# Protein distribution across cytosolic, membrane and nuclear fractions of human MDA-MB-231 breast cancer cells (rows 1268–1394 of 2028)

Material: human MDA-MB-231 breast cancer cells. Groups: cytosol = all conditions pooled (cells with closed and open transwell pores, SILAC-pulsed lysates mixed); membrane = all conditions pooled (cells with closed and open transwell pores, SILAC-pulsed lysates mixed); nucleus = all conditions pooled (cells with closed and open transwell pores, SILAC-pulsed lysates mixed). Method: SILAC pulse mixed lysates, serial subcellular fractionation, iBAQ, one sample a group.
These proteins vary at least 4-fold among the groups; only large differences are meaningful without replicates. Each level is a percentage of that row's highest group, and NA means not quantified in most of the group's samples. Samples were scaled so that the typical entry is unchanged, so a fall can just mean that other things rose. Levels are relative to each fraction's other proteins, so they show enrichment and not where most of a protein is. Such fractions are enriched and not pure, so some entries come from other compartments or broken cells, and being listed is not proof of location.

{"symbol": "TXNDC12", "protein": "Thioredoxin domain-containing protein 12", "cytosol": 17, "membrane": 100, "nucleus": "NA"}
{"symbol": "MBNL1", "protein": "Muscleblind-like protein 1", "cytosol": 11, "membrane": 60, "nucleus": 100}
{"symbol": "NUP88", "protein": "Nuclear pore complex protein Nup88", "cytosol": 6, "membrane": 19, "nucleus": 100}
{"symbol": "STIM1", "protein": "Stromal interaction molecule 1", "cytosol": 3, "membrane": 100, "nucleus": 58}
{"symbol": "UBE2C", "protein": "Ubiquitin-conjugating enzyme E2 C", "cytosol": 33, "membrane": 100, "nucleus": 9}
{"symbol": "DLG1", "protein": "Disks large homolog 1", "cytosol": 15, "membrane": 100, "nucleus": 24}
{"symbol": "MRPL53", "protein": "Large ribosomal subunit protein mL53", "cytosol": "NA", "membrane": 100, "nucleus": 4}
{"symbol": "TUBA1A/TUBA3E", "protein": "Tubulin alpha-1A chain", "cytosol": 100, "membrane": 2, "nucleus": 81}
{"symbol": "KLC2", "protein": "Kinesin light chain 2", "cytosol": 100, "membrane": 22, "nucleus": 27}
{"symbol": "PPCS", "protein": "Phosphopantothenate--cysteine ligase", "cytosol": 100, "membrane": 2, "nucleus": 4}
{"symbol": "TRAPPC3", "protein": "Trafficking protein particle complex subunit 3", "cytosol": 100, "membrane": 85, "nucleus": 3}
{"symbol": "ATP6V1A", "protein": "V-type proton ATPase catalytic subunit A", "cytosol": 100, "membrane": 72, "nucleus": 7}
{"symbol": "SRPRA", "protein": "Signal recognition particle receptor subunit alpha", "cytosol": 7, "membrane": 100, "nucleus": 74}
{"symbol": "MTX2", "protein": "Metaxin-2", "cytosol": 1, "membrane": 40, "nucleus": 100}
{"symbol": "GBP1", "protein": "Guanylate-binding protein 1", "cytosol": 100, "membrane": "<1", "nucleus": 1}
{"symbol": "GIPC1", "protein": "PDZ domain-containing protein GIPC1", "cytosol": 100, "membrane": 19, "nucleus": 18}
{"symbol": "ARMC6", "protein": "Armadillo repeat-containing protein 6", "cytosol": 100, "membrane": 3, "nucleus": 73}
{"symbol": "S100A8", "protein": "Protein S100-A8", "cytosol": "NA", "membrane": 9, "nucleus": 100}
{"symbol": "UBL5", "protein": "Ubiquitin-like protein 5", "cytosol": 100, "membrane": 5, "nucleus": 24}
{"symbol": "IGF2R", "protein": "Cation-independent mannose-6-phosphate receptor", "cytosol": 7, "membrane": 100, "nucleus": 16}
{"symbol": "HCFC1", "protein": "Host cell factor 1", "cytosol": 4, "membrane": 7, "nucleus": 100}
{"symbol": "SLC38A2", "protein": "Sodium-coupled neutral amino acid symporter 2", "cytosol": 1, "membrane": 100, "nucleus": 8}
{"symbol": "PRPF40A", "protein": "Pre-mRNA-processing factor 40 homolog A", "cytosol": 5, "membrane": "<1", "nucleus": 100}
{"symbol": "B4DLN1", "protein": "Mitochondrial dicarboxylate carrier", "cytosol": 4, "membrane": 44, "nucleus": 100}
{"symbol": "SSR1", "protein": "Translocon-associated protein subunit alpha", "cytosol": 100, "membrane": 8, "nucleus": 61}
{"symbol": "PDLIM4", "protein": "PDZ and LIM domain protein 4", "cytosol": 10, "membrane": 100, "nucleus": 36}
{"symbol": "CHMP2A", "protein": "Charged multivesicular body protein 2a", "cytosol": 22, "membrane": 100, "nucleus": 69}
{"symbol": "SRSF4", "protein": "Serine/arginine-rich splicing factor 4", "cytosol": 4, "membrane": 64, "nucleus": 100}
{"symbol": "HSD17B11", "protein": "Estradiol 17-beta-dehydrogenase 11", "cytosol": 20, "membrane": 46, "nucleus": 100}
{"symbol": "POLR2E", "protein": "DNA-directed RNA polymerases I, II, and III subunit RPABC1", "cytosol": 27, "membrane": 1, "nucleus": 100}
{"symbol": "UBE2I", "protein": "SUMO-conjugating enzyme UBC9", "cytosol": 100, "membrane": 2, "nucleus": 55}
{"symbol": "CD55", "protein": "Complement decay-accelerating factor", "cytosol": 16, "membrane": 100, "nucleus": 15}
{"symbol": "PLRG1", "protein": "Pleiotropic regulator 1", "cytosol": 4, "membrane": 2, "nucleus": 100}
{"symbol": "SAFB2", "protein": "Scaffold attachment factor B2", "cytosol": 1, "membrane": "<1", "nucleus": 100}
{"symbol": "DHRS1", "protein": "Dehydrogenase/reductase SDR family member 1", "cytosol": 3, "membrane": 100, "nucleus": "NA"}
{"symbol": "PUM3", "protein": "Pumilio homolog 3", "cytosol": 1, "membrane": "NA", "nucleus": 100}
{"symbol": "SQOR", "protein": "Sulfide:quinone oxidoreductase, mitochondrial", "cytosol": 8, "membrane": 100, "nucleus": 63}
{"symbol": "IPO9", "protein": "Importin-9", "cytosol": 100, "membrane": 10, "nucleus": 78}
{"symbol": "SMARCC2", "protein": "SWI/SNF complex subunit SMARCC2", "cytosol": "<1", "membrane": "NA", "nucleus": 100}
{"symbol": "HSPA4L", "protein": "Heat shock 70 kDa protein 4L", "cytosol": 100, "membrane": 17, "nucleus": 5}
{"symbol": "ACTL6A", "protein": "Actin-like protein 6A", "cytosol": 67, "membrane": 6, "nucleus": 100}
{"symbol": "FSCN1", "protein": "Fascin", "cytosol": 100, "membrane": 5, "nucleus": "NA"}
{"symbol": "MYL9", "protein": "Myosin regulatory light polypeptide 9", "cytosol": 100, "membrane": 14, "nucleus": 84}
{"symbol": "RAVER1", "protein": "Ribonucleoprotein PTB-binding 1", "cytosol": 8, "membrane": 10, "nucleus": 100}
{"symbol": "DAPK3", "protein": "Death-associated protein kinase 3", "cytosol": 9, "membrane": 5, "nucleus": 100}
{"symbol": "EIF2A", "protein": "Eukaryotic translation initiation factor 2A", "cytosol": 100, "membrane": 6, "nucleus": 45}
{"symbol": "SCARB2", "protein": "Lysosome membrane protein 2", "cytosol": 4, "membrane": 100, "nucleus": 2}
{"symbol": "RETREG2", "protein": "Reticulophagy regulator 2", "cytosol": 2, "membrane": 100, "nucleus": "NA"}
{"symbol": "ABHD11", "protein": "sn-1-specific diacylglycerol lipase ABHD11", "cytosol": "NA", "membrane": 100, "nucleus": 11}
{"symbol": "DNAJB11", "protein": "DnaJ homolog subfamily B member 11", "cytosol": 15, "membrane": 100, "nucleus": 21}
{"symbol": "KPNA6", "protein": "Importin subunit alpha-7", "cytosol": 51, "membrane": 13, "nucleus": 100}
{"symbol": "ARMC10", "protein": "Armadillo repeat-containing protein 10", "cytosol": "NA", "membrane": 100, "nucleus": 4}
{"symbol": "TOMM22", "protein": "Mitochondrial import receptor subunit TOM22 homolog", "cytosol": 28, "membrane": 100, "nucleus": 3}
{"symbol": "ABHD12", "protein": "Lysophosphatidylserine lipase ABHD12", "cytosol": 2, "membrane": 100, "nucleus": 28}
{"symbol": "BROX", "protein": "BRO1 domain-containing protein BROX", "cytosol": 100, "membrane": 9, "nucleus": 1}
{"symbol": "DIAPH1", "protein": "Protein diaphanous homolog 1", "cytosol": 100, "membrane": 8, "nucleus": 84}
{"symbol": "UPF3B", "protein": "Regulator of nonsense transcripts 3B", "cytosol": 100, "membrane": 3, "nucleus": 5}
{"symbol": "NXF1", "protein": "Nuclear RNA export factor 1", "cytosol": 6, "membrane": 5, "nucleus": 100}
{"symbol": "LMAN2", "protein": "Vesicular integral-membrane protein VIP36", "cytosol": 17, "membrane": 100, "nucleus": 25}
{"symbol": "MELTF", "protein": "Melanotransferrin", "cytosol": 3, "membrane": 100, "nucleus": 10}
{"symbol": "CHCHD4", "protein": "Mitochondrial intermembrane space import and assembly protein 40", "cytosol": 3, "membrane": 100, "nucleus": "NA"}
{"symbol": "CRIP2", "protein": "Cysteine-rich protein 2", "cytosol": 18, "membrane": 81, "nucleus": 100}
{"symbol": "CPPED1", "protein": "Serine/threonine-protein phosphatase CPPED1", "cytosol": 100, "membrane": "NA", "nucleus": 5}
{"symbol": "UBA3", "protein": "NEDD8-activating enzyme E1 catalytic subunit", "cytosol": 100, "membrane": 5, "nucleus": "NA"}
{"symbol": "MRPL15", "protein": "Large ribosomal subunit protein uL15m", "cytosol": "NA", "membrane": 100, "nucleus": 7}
{"symbol": "IK", "protein": "Protein Red", "cytosol": "NA", "membrane": 3, "nucleus": 100}
{"symbol": "CARM1", "protein": "Histone-arginine methyltransferase CARM1", "cytosol": 100, "membrane": 54, "nucleus": 24}
{"symbol": "PPP6R3", "protein": "Serine/threonine-protein phosphatase 6 regulatory subunit 3", "cytosol": 100, "membrane": 5, "nucleus": 6}
{"symbol": "NOL3", "protein": "Nucleolar protein 3", "cytosol": 100, "membrane": 9, "nucleus": "NA"}
{"symbol": "TBL3", "protein": "Transducin beta-like protein 3", "cytosol": 3, "membrane": "NA", "nucleus": 100}
{"symbol": "CRKL", "protein": "Crk-like protein", "cytosol": 100, "membrane": 11, "nucleus": "NA"}
{"symbol": "TBL2", "protein": "Transducin beta-like protein 2", "cytosol": 5, "membrane": 100, "nucleus": 29}
{"symbol": "DDX50", "protein": "ATP-dependent RNA helicase DDX50", "cytosol": "NA", "membrane": "<1", "nucleus": 100}
{"symbol": "SMCHD1", "protein": "Structural maintenance of chromosomes flexible hinge domain-containing protein 1", "cytosol": 1, "membrane": 10, "nucleus": 100}
{"symbol": "MPG", "protein": "DNA-3-methyladenine glycosylase", "cytosol": 1, "membrane": 7, "nucleus": 100}
{"symbol": "MPHOSPH10", "protein": "U3 small nucleolar ribonucleoprotein protein MPP10", "cytosol": 2, "membrane": "NA", "nucleus": 100}
{"symbol": "SH3KBP1", "protein": "SH3 domain-containing kinase-binding protein 1", "cytosol": 100, "membrane": 20, "nucleus": 44}
{"symbol": "ERLEC1", "protein": "Endoplasmic reticulum lectin 1", "cytosol": 2, "membrane": 100, "nucleus": "<1"}
{"symbol": "SMARCA5", "protein": "SWI/SNF-related matrix-associated actin-dependent regulator of chromatin subfamily A member 5", "cytosol": 5, "membrane": "<1", "nucleus": 100}
{"symbol": "LSS", "protein": "Lanosterol synthase", "cytosol": 6, "membrane": 100, "nucleus": "NA"}
{"symbol": "PPP1R7", "protein": "Protein phosphatase 1 regulatory subunit 7", "cytosol": 100, "membrane": 9, "nucleus": 4}
{"symbol": "ABCD3", "protein": "ATP-binding cassette sub-family D member 3", "cytosol": 9, "membrane": 35, "nucleus": 100}
{"symbol": "DPP9", "protein": "Dipeptidyl peptidase 9", "cytosol": 100, "membrane": 20, "nucleus": "<1"}
{"symbol": "MRPL24", "protein": "Large ribosomal subunit protein uL24m", "cytosol": 4, "membrane": 100, "nucleus": 4}
{"symbol": "PPP1R13L", "protein": "RelA-associated inhibitor", "cytosol": 15, "membrane": 100, "nucleus": 49}
{"symbol": "KRI1", "protein": "Protein KRI1 homolog", "cytosol": 7, "membrane": 2, "nucleus": 100}
{"symbol": "CRYZ", "protein": "Quinone oxidoreductase", "cytosol": 34, "membrane": 100, "nucleus": 22}
{"symbol": "UTP14A", "protein": "U3 small nucleolar RNA-associated protein 14 homolog A", "cytosol": 2, "membrane": "NA", "nucleus": 100}
{"symbol": "CHMP2B", "protein": "Charged multivesicular body protein 2b", "cytosol": 2, "membrane": 100, "nucleus": 36}
{"symbol": "QKI", "protein": "KH domain-containing RNA-binding protein QKI", "cytosol": "NA", "membrane": 1, "nucleus": 100}
{"symbol": "DNAJC7", "protein": "DnaJ homolog subfamily C member 7", "cytosol": 21, "membrane": 75, "nucleus": 100}
{"symbol": "POLR1E", "protein": "DNA-directed RNA polymerase I subunit RPA49", "cytosol": "NA", "membrane": 18, "nucleus": 100}
{"symbol": "CD47", "protein": "Leukocyte surface antigen CD47", "cytosol": 24, "membrane": 100, "nucleus": 23}
{"symbol": "EPHA2", "protein": "Ephrin type-A receptor 2", "cytosol": 18, "membrane": 100, "nucleus": 72}
{"symbol": "UQCRB", "protein": "Cytochrome b-c1 complex subunit 7", "cytosol": 24, "membrane": 86, "nucleus": 100}
{"symbol": "STAT1", "protein": "Signal transducer and activator of transcription 1-alpha/beta", "cytosol": 100, "membrane": 6, "nucleus": 37}
{"symbol": "GOLM1", "protein": "Golgi membrane protein 1", "cytosol": 1, "membrane": 100, "nucleus": 7}
{"symbol": "PRMT5", "protein": "Protein arginine N-methyltransferase 5", "cytosol": 100, "membrane": 14, "nucleus": 9}
{"symbol": "ATG3", "protein": "Ubiquitin-like-conjugating enzyme ATG3", "cytosol": 100, "membrane": 65, "nucleus": 23}
{"symbol": "PLD3", "protein": "5'-3' exonuclease PLD3", "cytosol": 28, "membrane": 100, "nucleus": 8}
{"symbol": "GTF2F1", "protein": "General transcription factor IIF subunit 1", "cytosol": 47, "membrane": 100, "nucleus": 5}
{"symbol": "TCEA1", "protein": "Transcription elongation factor A protein 1", "cytosol": 100, "membrane": 11, "nucleus": 79}
{"symbol": "RFC3", "protein": "Replication factor C subunit 3", "cytosol": 7, "membrane": "NA", "nucleus": 100}
{"symbol": "PNKD", "protein": "Probable thioesterase PNKD", "cytosol": "NA", "membrane": 100, "nucleus": 18}
{"symbol": "ZCCHC8", "protein": "Zinc finger CCHC domain-containing protein 8", "cytosol": 3, "membrane": 6, "nucleus": 100}
{"symbol": "STT3B", "protein": "Dolichyl-diphosphooligosaccharide--protein glycosyltransferase subunit STT3B", "cytosol": 14, "membrane": 100, "nucleus": 59}
{"symbol": "NUP98", "protein": "Nuclear pore complex protein Nup98-Nup96", "cytosol": 2, "membrane": 2, "nucleus": 100}
{"symbol": "RIC8A", "protein": "Chaperone Ric-8A", "cytosol": 88, "membrane": 24, "nucleus": 100}
{"symbol": "DSG2", "protein": "Desmoglein-2", "cytosol": 1, "membrane": 100, "nucleus": 16}
{"symbol": "NCKAP1", "protein": "Nck-associated protein 1", "cytosol": 100, "membrane": 4, "nucleus": 25}
{"symbol": "UBA2", "protein": "SUMO-activating enzyme subunit 2", "cytosol": 100, "membrane": 27, "nucleus": 2}
{"symbol": "NIP7", "protein": "60S ribosome subunit biogenesis protein NIP7 homolog", "cytosol": 22, "membrane": "NA", "nucleus": 100}
{"symbol": "NUP214", "protein": "Nuclear pore complex protein Nup214", "cytosol": 8, "membrane": 18, "nucleus": 100}
{"symbol": "MPRIP", "protein": "Myosin phosphatase Rho-interacting protein", "cytosol": 8, "membrane": 4, "nucleus": 100}
{"symbol": "NTMT1", "protein": "N-terminal Xaa-Pro-Lys N-methyltransferase 1", "cytosol": 100, "membrane": 15, "nucleus": 22}
{"symbol": "RRP12", "protein": "RRP12-like protein", "cytosol": 6, "membrane": 2, "nucleus": 100}
{"symbol": "CYB5B", "protein": "Cytochrome b5 type B", "cytosol": 70, "membrane": 100, "nucleus": 23}
{"symbol": "NUP107", "protein": "Nuclear pore complex protein Nup107", "cytosol": 4, "membrane": 9, "nucleus": 100}
{"symbol": "ILK", "protein": "Scaffold protein ILK", "cytosol": 38, "membrane": 9, "nucleus": 100}
{"symbol": "RBPJ", "protein": "Recombining binding protein suppressor of hairless", "cytosol": 4, "membrane": "NA", "nucleus": 100}
{"symbol": "UACA", "protein": "Uveal autoantigen with coiled-coil domains and ankyrin repeats", "cytosol": 3, "membrane": "<1", "nucleus": 100}
{"symbol": "PRRC1", "protein": "Protein PRRC1", "cytosol": 100, "membrane": 28, "nucleus": 3}
{"symbol": "NUP155", "protein": "Nuclear pore complex protein Nup155", "cytosol": 10, "membrane": 47, "nucleus": 100}
{"symbol": "CAB39", "protein": "Calcium-binding protein 39", "cytosol": 100, "membrane": 6, "nucleus": 2}
{"symbol": "SNX1", "protein": "Sorting nexin-1", "cytosol": 100, "membrane": 25, "nucleus": 24}
{"symbol": "BOP1", "protein": "Ribosome biogenesis protein BOP1", "cytosol": 5, "membrane": 8, "nucleus": 100}
{"symbol": "SARS2", "protein": "Serine--tRNA ligase, mitochondrial", "cytosol": 2, "membrane": 100, "nucleus": 10}